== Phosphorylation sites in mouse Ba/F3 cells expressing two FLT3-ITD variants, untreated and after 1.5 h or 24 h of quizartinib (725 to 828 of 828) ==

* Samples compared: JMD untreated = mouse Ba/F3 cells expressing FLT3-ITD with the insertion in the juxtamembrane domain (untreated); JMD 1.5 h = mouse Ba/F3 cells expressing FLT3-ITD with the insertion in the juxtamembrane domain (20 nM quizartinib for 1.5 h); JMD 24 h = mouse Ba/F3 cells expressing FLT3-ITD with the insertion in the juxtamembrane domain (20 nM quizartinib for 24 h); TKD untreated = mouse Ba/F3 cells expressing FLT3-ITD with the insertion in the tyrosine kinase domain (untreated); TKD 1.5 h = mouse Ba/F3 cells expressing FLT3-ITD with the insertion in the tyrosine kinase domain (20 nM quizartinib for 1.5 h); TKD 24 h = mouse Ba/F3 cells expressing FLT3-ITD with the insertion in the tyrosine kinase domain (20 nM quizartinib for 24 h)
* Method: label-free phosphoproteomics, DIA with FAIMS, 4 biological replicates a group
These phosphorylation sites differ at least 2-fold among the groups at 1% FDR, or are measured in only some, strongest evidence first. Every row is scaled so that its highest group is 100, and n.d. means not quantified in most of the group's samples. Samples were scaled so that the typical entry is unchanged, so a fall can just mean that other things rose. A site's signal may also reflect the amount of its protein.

{"Symbol": "Abca2", "Residue": "S1331", "Accession": "P41234", "Name": "ATP-binding cassette sub-family A member 2", "JMD untreated": 49, "JMD 1.5 h": 40, "JMD 24 h": 66, "TKD untreated": 60, "TKD 1.5 h": 68, "TKD 24 h": 100}
{"Symbol": "Dcaf10", "Residue": "S50", "Accession": "A2AKB9", "Name": "DDB1- and CUL4-associated factor 10", "JMD untreated": 100, "JMD 1.5 h": 51, "JMD 24 h": 39, "TKD untreated": 87, "TKD 1.5 h": 62, "TKD 24 h": 49}
{"Symbol": "Hgsnat", "Residue": "S238", "Accession": "Q3UDW8", "Name": "Heparan-alpha-glucosaminide N-acetyltransferase", "JMD untreated": 82, "JMD 1.5 h": 100, "JMD 24 h": 56, "TKD untreated": 67, "TKD 1.5 h": 82, "TKD 24 h": 48}
{"Symbol": "Arhgap5", "Residue": "S968", "Accession": "P97393", "Name": "Rho GTPase-activating protein 5", "JMD untreated": 100, "JMD 1.5 h": 89, "JMD 24 h": 67, "TKD untreated": 64, "TKD 1.5 h": 60, "TKD 24 h": 41}
{"Symbol": "Slain2", "Residue": "S87", "Accession": "Q8CI08", "Name": "SLAIN motif-containing protein 2", "JMD untreated": 50, "JMD 1.5 h": 100, "JMD 24 h": 39, "TKD untreated": 52, "TKD 1.5 h": 69, "TKD 24 h": 45}
{"Symbol": "Il16", "Residue": "S930", "Accession": "O54824", "Name": "Pro-interleukin-16", "JMD untreated": 53, "JMD 1.5 h": 100, "JMD 24 h": 55, "TKD untreated": 40, "TKD 1.5 h": 50, "TKD 24 h": 53}
{"Symbol": "Trappc12", "Residue": "S338", "Accession": "Q8K2L8", "Name": "Trafficking protein particle complex subunit 12", "JMD untreated": 100, "JMD 1.5 h": 51, "JMD 24 h": 53, "TKD untreated": 79, "TKD 1.5 h": 59, "TKD 24 h": 46}
{"Symbol": "Pds5a", "Residue": "T1207", "Accession": "Q6A026", "Name": "Sister chromatid cohesion protein PDS5 homolog A", "JMD untreated": 70, "JMD 1.5 h": 100, "JMD 24 h": 42, "TKD untreated": 41, "TKD 1.5 h": 55, "TKD 24 h": "n.d."}
{"Symbol": "Set", "Residue": "S7", "Accession": "Q9EQU5", "Name": "Protein SET", "JMD untreated": 54, "JMD 1.5 h": 68, "JMD 24 h": 100, "TKD untreated": 42, "TKD 1.5 h": 50, "TKD 24 h": 78}
{"Symbol": "Irf2bp2", "Residue": "S71", "Accession": "E9Q1P8", "Name": "Interferon regulatory factor 2-binding protein 2", "JMD untreated": 90, "JMD 1.5 h": 91, "JMD 24 h": 49, "TKD untreated": 94, "TKD 1.5 h": 100, "TKD 24 h": 45}
{"Symbol": "Uimc1", "Residue": "S689", "Accession": "Q5U5Q9", "Name": "BRCA1-A complex subunit RAP80", "JMD untreated": 100, "JMD 1.5 h": 91, "JMD 24 h": 46, "TKD untreated": 90, "TKD 1.5 h": 82, "TKD 24 h": 40}
{"Symbol": "Amfr", "Residue": "S542", "Accession": "Q9R049", "Name": "E3 ubiquitin-protein ligase AMFR", "JMD untreated": 100, "JMD 1.5 h": 48, "JMD 24 h": 47, "TKD untreated": 73, "TKD 1.5 h": 44, "TKD 24 h": "n.d."}
{"Symbol": "Hnrnpm", "Residue": "S574", "Accession": "Q9D0E1", "Name": "Heterogeneous nuclear ribonucleoprotein M", "JMD untreated": 49, "JMD 1.5 h": 55, "JMD 24 h": 100, "TKD untreated": 44, "TKD 1.5 h": 46, "TKD 24 h": 89}
{"Symbol": "Mideas", "Residue": "S456", "Accession": "E9Q2I4", "Name": "Mitotic deacetylase associated SANT domain protein", "JMD untreated": 83, "JMD 1.5 h": 100, "JMD 24 h": 57, "TKD untreated": 61, "TKD 1.5 h": 82, "TKD 24 h": 46}
{"Symbol": "Actb/Actg2/Acta2/…", "Residue": "S239", "Accession": "P60710", "Name": "Actin, cytoplasmic 1", "JMD untreated": 53, "JMD 1.5 h": 71, "JMD 24 h": 100, "TKD untreated": 46, "TKD 1.5 h": 57, "TKD 24 h": 77}
{"Symbol": "Psmd2", "Residue": "S361", "Accession": "Q8VDM4", "Name": "26S proteasome non-ATPase regulatory subunit 2", "JMD untreated": 80, "JMD 1.5 h": 100, "JMD 24 h": 53, "TKD untreated": 76, "TKD 1.5 h": 79, "TKD 24 h": 43}
{"Symbol": "Nsd2", "Residue": "S437", "Accession": "Q8BVE8", "Name": "Histone-lysine N-methyltransferase NSD2", "JMD untreated": 89, "JMD 1.5 h": 100, "JMD 24 h": 44, "TKD untreated": 67, "TKD 1.5 h": 61, "TKD 24 h": 40}
{"Symbol": "Vipas39", "Residue": "S119", "Accession": "Q8BGQ1", "Name": "Spermatogenesis-defective protein 39 homolog", "JMD untreated": 48, "JMD 1.5 h": 62, "JMD 24 h": 100, "TKD untreated": 44, "TKD 1.5 h": 64, "TKD 24 h": 80}
{"Symbol": "Cotl1", "Residue": "S141", "Accession": "Q9CQI6", "Name": "Coactosin-like protein", "JMD untreated": 41, "JMD 1.5 h": 82, "JMD 24 h": 82, "TKD untreated": 61, "TKD 1.5 h": 100, "TKD 24 h": 72}
{"Symbol": "Fam234a", "Residue": "S21", "Accession": "Q8C0Z1", "Name": "Protein FAM234A", "JMD untreated": 52, "JMD 1.5 h": 55, "JMD 24 h": 100, "TKD untreated": 44, "TKD 1.5 h": 60, "TKD 24 h": 94}
{"Symbol": "Nfx1", "Residue": "S49", "Accession": "B1AY10", "Name": "Transcriptional repressor NF-X1", "JMD untreated": 67, "JMD 1.5 h": 42, "JMD 24 h": 40, "TKD untreated": 100, "TKD 1.5 h": 56, "TKD 24 h": 84}
{"Symbol": "Dot1l", "Residue": "S1105", "Accession": "Q6XZL8", "Name": "Histone-lysine N-methyltransferase, H3 lysine-79 specific", "JMD untreated": 92, "JMD 1.5 h": 100, "JMD 24 h": 45, "TKD untreated": 55, "TKD 1.5 h": 65, "TKD 24 h": 44}
{"Symbol": "Enkd1", "Residue": "S91", "Accession": "Q7TSV9", "Name": "Enkurin domain-containing protein 1", "JMD untreated": 99, "JMD 1.5 h": 100, "JMD 24 h": 49, "TKD untreated": 89, "TKD 1.5 h": 81, "TKD 24 h": 41}
{"Symbol": "Brca1", "Residue": "S1150", "Accession": "P48754", "Name": "Breast cancer type 1 susceptibility protein homolog", "JMD untreated": 88, "JMD 1.5 h": 92, "JMD 24 h": 45, "TKD untreated": 100, "TKD 1.5 h": 78, "TKD 24 h": 54}
{"Symbol": "Rif1", "Residue": "S387", "Accession": "Q6PR54", "Name": "Telomere-associated protein RIF1", "JMD untreated": 88, "JMD 1.5 h": 93, "JMD 24 h": 44, "TKD untreated": 94, "TKD 1.5 h": 100, "TKD 24 h": 43}
{"Symbol": "Pfdn4", "Residue": "S121", "Accession": "E9Q6U4", "Name": "Prefoldin subunit 4", "JMD untreated": 60, "JMD 1.5 h": 43, "JMD 24 h": 89, "TKD untreated": 70, "TKD 1.5 h": 75, "TKD 24 h": 100}
{"Symbol": "Q80X32", "Residue": "S187", "Accession": "Q80X32", "Name": "UPF0461 protein C5orf24 homolog", "JMD untreated": 51, "JMD 1.5 h": 60, "JMD 24 h": 86, "TKD untreated": 45, "TKD 1.5 h": 58, "TKD 24 h": 100}
{"Symbol": "Pcif1", "Residue": "S8", "Accession": "P59114", "Name": "mRNA (2'-O-methyladenosine-N(6)-)-methyltransferase", "JMD untreated": 44, "JMD 1.5 h": 100, "JMD 24 h": 69, "TKD untreated": 51, "TKD 1.5 h": 85, "TKD 24 h": 65}
{"Symbol": "Matr3", "Residue": "T740", "Accession": "Q8K310", "Name": "Matrin-3", "JMD untreated": 49, "JMD 1.5 h": 43, "JMD 24 h": 100, "TKD untreated": 57, "TKD 1.5 h": 60, "TKD 24 h": "n.d."}
{"Symbol": "Mybbp1a", "Residue": "T1277", "Accession": "Q7TPV4", "Name": "Myb-binding protein 1A", "JMD untreated": 100, "JMD 1.5 h": 72, "JMD 24 h": "n.d.", "TKD untreated": 97, "TKD 1.5 h": 90, "TKD 24 h": 42}
{"Symbol": "Znf638", "Residue": "S128", "Accession": "Q61464", "Name": "Zinc finger protein 638", "JMD untreated": 100, "JMD 1.5 h": 67, "JMD 24 h": 51, "TKD untreated": 78, "TKD 1.5 h": 62, "TKD 24 h": 46}
{"Symbol": "Acap2", "Residue": "S767", "Accession": "Q6ZQK5", "Name": "Arf-GAP with coiled-coil, ANK repeat and PH domain-containing protein 2", "JMD untreated": "n.d.", "JMD 1.5 h": "n.d.", "JMD 24 h": 100, "TKD untreated": 44, "TKD 1.5 h": 49, "TKD 24 h": 87}
{"Symbol": "Pla2g4a", "Residue": "T268", "Accession": "P47713", "Name": "Cytosolic phospholipase A2", "JMD untreated": 62, "JMD 1.5 h": 100, "JMD 24 h": 67, "TKD untreated": 42, "TKD 1.5 h": 47, "TKD 24 h": 49}
{"Symbol": "Kiaa1671", "Residue": "S205", "Accession": "Q8BRV5", "Name": "Uncharacterized protein KIAA1671", "JMD untreated": 73, "JMD 1.5 h": 100, "JMD 24 h": 93, "TKD untreated": 45, "TKD 1.5 h": 46, "TKD 24 h": 47}
{"Symbol": "Lemd2", "Residue": "S145", "Accession": "Q6DVA0", "Name": "LEM domain-containing protein 2", "JMD untreated": 45, "JMD 1.5 h": 44, "JMD 24 h": 49, "TKD untreated": 87, "TKD 1.5 h": 100, "TKD 24 h": 42}
{"Symbol": "Eif4b", "Residue": "S219", "Accession": "Q8BGD9", "Name": "Eukaryotic translation initiation factor 4B", "JMD untreated": 72, "JMD 1.5 h": 100, "JMD 24 h": 46, "TKD untreated": 55, "TKD 1.5 h": 83, "TKD 24 h": 47}
{"Symbol": "Kif22", "Residue": "S407", "Accession": "Q3V300", "Name": "Kinesin-like protein KIF22", "JMD untreated": 100, "JMD 1.5 h": 87, "JMD 24 h": 48, "TKD untreated": 77, "TKD 1.5 h": 99, "TKD 24 h": 41}
{"Symbol": "Hnrnpk", "Residue": "S216", "Accession": "P61979", "Name": "Heterogeneous nuclear ribonucleoprotein K", "JMD untreated": 56, "JMD 1.5 h": 100, "JMD 24 h": 73, "TKD untreated": 42, "TKD 1.5 h": 53, "TKD 24 h": 63}
{"Symbol": "Pcm1", "Residue": "S116", "Accession": "Q9R0L6", "Name": "Pericentriolar material 1 protein", "JMD untreated": 80, "JMD 1.5 h": 43, "JMD 24 h": 56, "TKD untreated": 100, "TKD 1.5 h": 64, "TKD 24 h": 69}
{"Symbol": "Mff", "Residue": "S146", "Accession": "Q6PCP5", "Name": "Mitochondrial fission factor", "JMD untreated": 51, "JMD 1.5 h": 67, "JMD 24 h": 100, "TKD untreated": 44, "TKD 1.5 h": 50, "TKD 24 h": 69}
{"Symbol": "Slc9a1", "Residue": "S697", "Accession": "Q61165", "Name": "Sodium/hydrogen exchanger 1", "JMD untreated": 58, "JMD 1.5 h": 86, "JMD 24 h": 100, "TKD untreated": 44, "TKD 1.5 h": 50, "TKD 24 h": 80}
{"Symbol": "Fam53b", "Residue": "S168", "Accession": "Q8BGR5", "Name": "Protein FAM53B", "JMD untreated": 100, "JMD 1.5 h": 89, "JMD 24 h": 64, "TKD untreated": 88, "TKD 1.5 h": 95, "TKD 24 h": 43}
{"Symbol": "Asap1", "Residue": "S1059", "Accession": "Q9QWY8", "Name": "Arf-GAP with SH3 domain, ANK repeat and PH domain-containing protein 1", "JMD untreated": 61, "JMD 1.5 h": 57, "JMD 24 h": 95, "TKD untreated": 46, "TKD 1.5 h": 51, "TKD 24 h": 100}
{"Symbol": "Irf2bp2", "Residue": "S438", "Accession": "E9Q1P8", "Name": "Interferon regulatory factor 2-binding protein 2", "JMD untreated": 83, "JMD 1.5 h": 52, "JMD 24 h": "n.d.", "TKD untreated": 100, "TKD 1.5 h": 66, "TKD 24 h": 43}
{"Symbol": "Ptpn12", "Residue": "S396", "Accession": "P35831", "Name": "Tyrosine-protein phosphatase non-receptor type 12", "JMD untreated": 100, "JMD 1.5 h": 97, "JMD 24 h": 57, "TKD untreated": 88, "TKD 1.5 h": 90, "TKD 24 h": 42}
{"Symbol": "Wrn", "Residue": "S368", "Accession": "O09053", "Name": "Bifunctional 3'-5' exonuclease/ATP-dependent helicase WRN", "JMD untreated": 43, "JMD 1.5 h": 96, "JMD 24 h": 68, "TKD untreated": "n.d.", "TKD 1.5 h": 100, "TKD 24 h": "n.d."}
{"Symbol": "Erbin", "Residue": "S712", "Accession": "Q80TH2", "Name": "Erbin", "JMD untreated": 60, "JMD 1.5 h": 43, "JMD 24 h": 60, "TKD untreated": 71, "TKD 1.5 h": 89, "TKD 24 h": 100}
{"Symbol": "Hnrnpd", "Residue": "S80", "Accession": "Q60668", "Name": "Heterogeneous nuclear ribonucleoprotein D0", "JMD untreated": "n.d.", "JMD 1.5 h": 48, "JMD 24 h": "n.d.", "TKD untreated": "n.d.", "TKD 1.5 h": "n.d.", "TKD 24 h": 100}
{"Symbol": "Dnttip2", "Residue": "S108", "Accession": "Q8R2M2", "Name": "Deoxynucleotidyltransferase terminal-interacting protein 2", "JMD untreated": 73, "JMD 1.5 h": 100, "JMD 24 h": "n.d.", "TKD untreated": "n.d.", "TKD 1.5 h": 43, "TKD 24 h": "n.d."}
{"Symbol": "Pno1", "Residue": "T8", "Accession": "Q9CPS7", "Name": "RNA-binding protein PNO1", "JMD untreated": 89, "JMD 1.5 h": 45, "JMD 24 h": 69, "TKD untreated": 98, "TKD 1.5 h": 48, "TKD 24 h": 100}
{"Symbol": "Arhgap21", "Residue": "S851", "Accession": "Q6DFV3", "Name": "Rho GTPase-activating protein 21", "JMD untreated": 86, "JMD 1.5 h": 92, "JMD 24 h": 100, "TKD untreated": 47, "TKD 1.5 h": 46, "TKD 24 h": 50}
{"Symbol": "Phldb1", "Residue": "S565", "Accession": "Q6PDH0", "Name": "Pleckstrin homology-like domain family B member 1", "JMD untreated": 57, "JMD 1.5 h": 100, "JMD 24 h": 48, "TKD untreated": 46, "TKD 1.5 h": 64, "TKD 24 h": "n.d."}
{"Symbol": "Bcl9", "Residue": "S686", "Accession": "Q9D219", "Name": "B-cell CLL/lymphoma 9 protein", "JMD untreated": 67, "JMD 1.5 h": 100, "JMD 24 h": 64, "TKD untreated": 50, "TKD 1.5 h": 55, "TKD 24 h": 46}
{"Symbol": "Cic", "Residue": "S1809", "Accession": "Q924A2", "Name": "Protein capicua homolog", "JMD untreated": 42, "JMD 1.5 h": 58, "JMD 24 h": 100, "TKD untreated": 48, "TKD 1.5 h": 61, "TKD 24 h": 88}
{"Symbol": "Zfpm1", "Residue": "S803", "Accession": "O35615", "Name": "Zinc finger protein ZFPM1", "JMD untreated": 53, "JMD 1.5 h": 100, "JMD 24 h": 99, "TKD untreated": 44, "TKD 1.5 h": 72, "TKD 24 h": 60}
{"Symbol": "Arhgap11a", "Residue": "S708", "Accession": "Q80Y19", "Name": "Rho GTPase-activating protein 11A", "JMD untreated": 100, "JMD 1.5 h": 84, "JMD 24 h": 43, "TKD untreated": 84, "TKD 1.5 h": 93, "TKD 24 h": 47}
{"Symbol": "Hook3", "Residue": "S238", "Accession": "Q8BUK6", "Name": "Protein Hook homolog 3", "JMD untreated": 98, "JMD 1.5 h": 91, "JMD 24 h": 75, "TKD untreated": 95, "TKD 1.5 h": 100, "TKD 24 h": 48}
{"Symbol": "Znf787", "Residue": "S46", "Accession": "Q8BIF9", "Name": "Zinc finger protein 787", "JMD untreated": 48, "JMD 1.5 h": 80, "JMD 24 h": 100, "TKD untreated": 45, "TKD 1.5 h": 63, "TKD 24 h": 77}
{"Symbol": "Trpv2", "Residue": "S47", "Accession": "Q9WTR1", "Name": "Transient receptor potential cation channel subfamily V member 2", "JMD untreated": 92, "JMD 1.5 h": 100, "JMD 24 h": 59, "TKD untreated": 76, "TKD 1.5 h": 83, "TKD 24 h": 49}
{"Symbol": "Lrba", "Residue": "S2057", "Accession": "Q9ESE1", "Name": "Lipopolysaccharide-responsive and beige-like anchor protein", "JMD untreated": 60, "JMD 1.5 h": 49, "JMD 24 h": 92, "TKD untreated": 71, "TKD 1.5 h": 76, "TKD 24 h": 100}
{"Symbol": "Dclre1a", "Residue": "S578", "Accession": "Q9JIC3", "Name": "DNA cross-link repair 1A protein", "JMD untreated": 76, "JMD 1.5 h": 65, "JMD 24 h": 43, "TKD untreated": 100, "TKD 1.5 h": 90, "TKD 24 h": 67}
{"Symbol": "Rrad/Rem2/Gem", "Residue": "S301", "Accession": "O88667", "Name": "GTP-binding protein RAD", "JMD untreated": 94, "JMD 1.5 h": 87, "JMD 24 h": 100, "TKD untreated": 47, "TKD 1.5 h": 55, "TKD 24 h": 80}
{"Symbol": "Tbc1d10b", "Residue": "S22", "Accession": "Q8BHL3", "Name": "TBC1 domain family member 10B", "JMD untreated": 65, "JMD 1.5 h": 100, "JMD 24 h": 80, "TKD untreated": 52, "TKD 1.5 h": 47, "TKD 24 h": 54}
{"Symbol": "Ctdspl2", "Residue": "S134", "Accession": "Q8BG15", "Name": "CTD small phosphatase-like protein 2", "JMD untreated": 81, "JMD 1.5 h": 100, "JMD 24 h": 47, "TKD untreated": 95, "TKD 1.5 h": 78, "TKD 24 h": 65}
{"Symbol": "Gbf1", "Residue": "S314", "Accession": "Q6DFZ1", "Name": "Golgi-specific brefeldin A-resistance guanine nucleotide exchange factor 1", "JMD untreated": 84, "JMD 1.5 h": 99, "JMD 24 h": 53, "TKD untreated": 100, "TKD 1.5 h": 98, "TKD 24 h": 43}
{"Symbol": "Acin1", "Residue": "S491", "Accession": "Q9JIX8", "Name": "Apoptotic chromatin condensation inducer in the nucleus", "JMD untreated": 54, "JMD 1.5 h": 48, "JMD 24 h": 88, "TKD untreated": 65, "TKD 1.5 h": 81, "TKD 24 h": 100}
{"Symbol": "Paxbp1", "Residue": "S16", "Accession": "P58501", "Name": "PAX3- and PAX7-binding protein 1", "JMD untreated": 64, "JMD 1.5 h": 100, "JMD 24 h": 54, "TKD untreated": 87, "TKD 1.5 h": 93, "TKD 24 h": 46}
{"Symbol": "Ctnnbl1", "Residue": "S545", "Accession": "Q9CWL8", "Name": "Beta-catenin-like protein 1", "JMD untreated": 50, "JMD 1.5 h": 65, "JMD 24 h": 100, "TKD untreated": 48, "TKD 1.5 h": 54, "TKD 24 h": 89}
{"Symbol": "Bcas3", "Residue": "S570", "Accession": "Q8CCN5", "Name": "BCAS3 microtubule associated cell migration factor", "JMD untreated": 100, "JMD 1.5 h": 77, "JMD 24 h": 49, "TKD untreated": 67, "TKD 1.5 h": 67, "TKD 24 h": 49}
{"Symbol": "Zc3h11a", "Residue": "S677", "Accession": "Q6NZF1", "Name": "Zinc finger CCCH domain-containing protein 11A", "JMD untreated": 96, "JMD 1.5 h": 100, "JMD 24 h": 45, "TKD untreated": 79, "TKD 1.5 h": 70, "TKD 24 h": 46}
{"Symbol": "Heatr6", "Residue": "S23", "Accession": "Q6P1G0", "Name": "HEAT repeat-containing protein 6", "JMD untreated": 100, "JMD 1.5 h": 97, "JMD 24 h": 62, "TKD untreated": 82, "TKD 1.5 h": 95, "TKD 24 h": 47}
{"Symbol": "Ccdc93", "Residue": "S305", "Accession": "Q7TQK5", "Name": "Coiled-coil domain-containing protein 93", "JMD untreated": 100, "JMD 1.5 h": 84, "JMD 24 h": 55, "TKD untreated": 62, "TKD 1.5 h": 66, "TKD 24 h": 48}
{"Symbol": "Map3k1", "Residue": "S142", "Accession": "P53349", "Name": "Mitogen-activated protein kinase kinase kinase 1", "JMD untreated": 90, "JMD 1.5 h": 100, "JMD 24 h": 57, "TKD untreated": 88, "TKD 1.5 h": 72, "TKD 24 h": 45}
{"Symbol": "Fchsd2", "Residue": "S644", "Accession": "Q3USJ8", "Name": "F-BAR and double SH3 domains protein 2", "JMD untreated": 100, "JMD 1.5 h": 94, "JMD 24 h": 57, "TKD untreated": 81, "TKD 1.5 h": 78, "TKD 24 h": 46}
{"Symbol": "Haus6", "Residue": "S500", "Accession": "Q6NV99", "Name": "HAUS augmin-like complex, subunit 6", "JMD untreated": 67, "JMD 1.5 h": 100, "JMD 24 h": 55, "TKD untreated": 63, "TKD 1.5 h": 74, "TKD 24 h": 46}
{"Symbol": "Rragc", "Residue": "S94", "Accession": "Q99K70", "Name": "Ras-related GTP-binding protein C", "JMD untreated": 46, "JMD 1.5 h": 54, "JMD 24 h": 100, "TKD untreated": 47, "TKD 1.5 h": 60, "TKD 24 h": 85}
{"Symbol": "Nrip1", "Residue": "S808", "Accession": "Q8CBD1", "Name": "Nuclear receptor-interacting protein 1", "JMD untreated": 84, "JMD 1.5 h": 50, "JMD 24 h": 50, "TKD untreated": 100, "TKD 1.5 h": 53, "TKD 24 h": 48}
{"Symbol": "Abca2", "Residue": "S1327", "Accession": "P41234", "Name": "ATP-binding cassette sub-family A member 2", "JMD untreated": 50, "JMD 1.5 h": 46, "JMD 24 h": 65, "TKD untreated": 60, "TKD 1.5 h": 71, "TKD 24 h": 100}
{"Symbol": "Ice1", "Residue": "S676", "Accession": "E9Q286", "Name": "Little elongation complex subunit 1", "JMD untreated": 100, "JMD 1.5 h": 87, "JMD 24 h": 49, "TKD untreated": 98, "TKD 1.5 h": 79, "TKD 24 h": 48}
{"Symbol": "Thrap3", "Residue": "S240", "Accession": "Q569Z6", "Name": "Thyroid hormone receptor-associated protein 3", "JMD untreated": 86, "JMD 1.5 h": 47, "JMD 24 h": 74, "TKD untreated": 96, "TKD 1.5 h": 68, "TKD 24 h": 100}
{"Symbol": "Fkbp15", "Residue": "T1093", "Accession": "Q6P9Q6", "Name": "FK506-binding protein 15", "JMD untreated": 94, "JMD 1.5 h": 49, "JMD 24 h": 87, "TKD untreated": 100, "TKD 1.5 h": 47, "TKD 24 h": 64}
{"Symbol": "Map4", "Residue": "T658", "Accession": "P27546", "Name": "Microtubule-associated protein 4", "JMD untreated": 100, "JMD 1.5 h": 97, "JMD 24 h": 61, "TKD untreated": 91, "TKD 1.5 h": 94, "TKD 24 h": 50}
{"Symbol": "Max", "Residue": "S2", "Accession": "P28574", "Name": "Protein max", "JMD untreated": 64, "JMD 1.5 h": 47, "JMD 24 h": 53, "TKD untreated": 97, "TKD 1.5 h": 87, "TKD 24 h": 100}
{"Symbol": "Sugp1", "Residue": "S407", "Accession": "Q8CH02", "Name": "SURP and G-patch domain-containing protein 1", "JMD untreated": 78, "JMD 1.5 h": 78, "JMD 24 h": 100, "TKD untreated": 67, "TKD 1.5 h": 49, "TKD 24 h": 67}
{"Symbol": "Aplf", "Residue": "S149", "Accession": "Q9D842", "Name": "Aprataxin and PNK-like factor", "JMD untreated": 46, "JMD 1.5 h": 52, "JMD 24 h": 64, "TKD untreated": 61, "TKD 1.5 h": 57, "TKD 24 h": 100}
{"Symbol": "Ralgapb", "Residue": "S359", "Accession": "Q8BQZ4", "Name": "Ral GTPase-activating protein subunit beta", "JMD untreated": 47, "JMD 1.5 h": 62, "JMD 24 h": 100, "TKD untreated": 52, "TKD 1.5 h": 58, "TKD 24 h": 93}
{"Symbol": "Rps6ka5", "Residue": "S862", "Accession": "Q8C050", "Name": "Ribosomal protein S6 kinase alpha-5", "JMD untreated": 47, "JMD 1.5 h": 94, "JMD 24 h": 66, "TKD untreated": 51, "TKD 1.5 h": 100, "TKD 24 h": 56}
{"Symbol": "Kdm1a", "Residue": "S132", "Accession": "Q6ZQ88", "Name": "Lysine-specific histone demethylase 1A", "JMD untreated": 65, "JMD 1.5 h": 47, "JMD 24 h": 80, "TKD untreated": 71, "TKD 1.5 h": 75, "TKD 24 h": 100}
{"Symbol": "Zbed4", "Residue": "S53", "Accession": "Q80WQ9", "Name": "Zinc finger BED domain-containing protein 4", "JMD untreated": 100, "JMD 1.5 h": 85, "JMD 24 h": 55, "TKD untreated": 73, "TKD 1.5 h": 80, "TKD 24 h": 47}
{"Symbol": "Uhrf1", "Residue": "S161", "Accession": "Q8VDF2", "Name": "E3 ubiquitin-protein ligase UHRF1", "JMD untreated": 100, "JMD 1.5 h": 82, "JMD 24 h": "n.d.", "TKD untreated": 71, "TKD 1.5 h": 48, "TKD 24 h": "n.d."}
{"Symbol": "Helz", "Residue": "S1317", "Accession": "Q6DFV5", "Name": "Probable helicase with zinc finger domain", "JMD untreated": 81, "JMD 1.5 h": 100, "JMD 24 h": 56, "TKD untreated": 87, "TKD 1.5 h": 84, "TKD 24 h": 48}
{"Symbol": "Speg", "Residue": "S2499", "Accession": "Q62407", "Name": "Striated muscle-specific serine/threonine-protein kinase", "JMD untreated": 65, "JMD 1.5 h": 79, "JMD 24 h": 100, "TKD untreated": 47, "TKD 1.5 h": "n.d.", "TKD 24 h": 59}
{"Symbol": "Mcph1", "Residue": "S358", "Accession": "Q7TT79", "Name": "Microcephalin", "JMD untreated": 100, "JMD 1.5 h": 93, "JMD 24 h": 48, "TKD untreated": 69, "TKD 1.5 h": "n.d.", "TKD 24 h": 52}
{"Symbol": "Map4", "Residue": "S475", "Accession": "P27546", "Name": "Microtubule-associated protein 4", "JMD untreated": 96, "JMD 1.5 h": 100, "JMD 24 h": 55, "TKD untreated": 95, "TKD 1.5 h": 76, "TKD 24 h": 48}
{"Symbol": "Rere", "Residue": "S642", "Accession": "Q80TZ9", "Name": "Arginine-glutamic acid dipeptide repeats protein", "JMD untreated": 71, "JMD 1.5 h": 100, "JMD 24 h": 66, "TKD untreated": 58, "TKD 1.5 h": 63, "TKD 24 h": 49}
{"Symbol": "Pi4k2a", "Residue": "S51", "Accession": "Q2TBE6", "Name": "Phosphatidylinositol 4-kinase type 2-alpha", "JMD untreated": 100, "JMD 1.5 h": 54, "JMD 24 h": 48, "TKD untreated": 92, "TKD 1.5 h": 52, "TKD 24 h": 53}
{"Symbol": "Kdm1a", "Residue": "S138", "Accession": "Q6ZQ88", "Name": "Lysine-specific histone demethylase 1A", "JMD untreated": 51, "JMD 1.5 h": 48, "JMD 24 h": 71, "TKD untreated": 67, "TKD 1.5 h": 75, "TKD 24 h": 100}
{"Symbol": "Jakmip1", "Residue": "T470", "Accession": "Q8BVL9", "Name": "Janus kinase and microtubule-interacting protein 1", "JMD untreated": 69, "JMD 1.5 h": 49, "JMD 24 h": 100, "TKD untreated": 87, "TKD 1.5 h": 55, "TKD 24 h": 98}
{"Symbol": "Gigyf1", "Residue": "S137", "Accession": "Q99MR1", "Name": "GRB10-interacting GYF protein 1", "JMD untreated": 48, "JMD 1.5 h": 64, "JMD 24 h": 100, "TKD untreated": 68, "TKD 1.5 h": 62, "TKD 24 h": 96}
{"Symbol": "Ccdc6", "Residue": "S237", "Accession": "D3YZP9", "Name": "Coiled-coil domain-containing protein 6", "JMD untreated": 100, "JMD 1.5 h": 96, "JMD 24 h": 49, "TKD untreated": 81, "TKD 1.5 h": 80, "TKD 24 h": 52}
{"Symbol": "Sgta", "Residue": "T82", "Accession": "Q8BJU0", "Name": "Small glutamine-rich tetratricopeptide repeat-containing protein alpha", "JMD untreated": 48, "JMD 1.5 h": 75, "JMD 24 h": 99, "TKD untreated": 51, "TKD 1.5 h": 60, "TKD 24 h": 100}
{"Symbol": "Kif4", "Residue": "S1224", "Accession": "P33174", "Name": "Chromosome-associated kinesin KIF4", "JMD untreated": 60, "JMD 1.5 h": 96, "JMD 24 h": 57, "TKD untreated": 50, "TKD 1.5 h": 100, "TKD 24 h": 65}
{"Symbol": "Znf768", "Residue": "S135 and/or S142", "Accession": "Q8R0T2", "Name": "Zinc finger protein 768", "JMD untreated": 73, "JMD 1.5 h": 50, "JMD 24 h": 89, "TKD untreated": 86, "TKD 1.5 h": 76, "TKD 24 h": 100}
{"Symbol": "Baz1a", "Residue": "S1412", "Accession": "O88379", "Name": "Bromodomain adjacent to zinc finger domain protein 1A", "JMD untreated": 90, "JMD 1.5 h": 85, "JMD 24 h": 49, "TKD untreated": 100, "TKD 1.5 h": 79, "TKD 24 h": 52}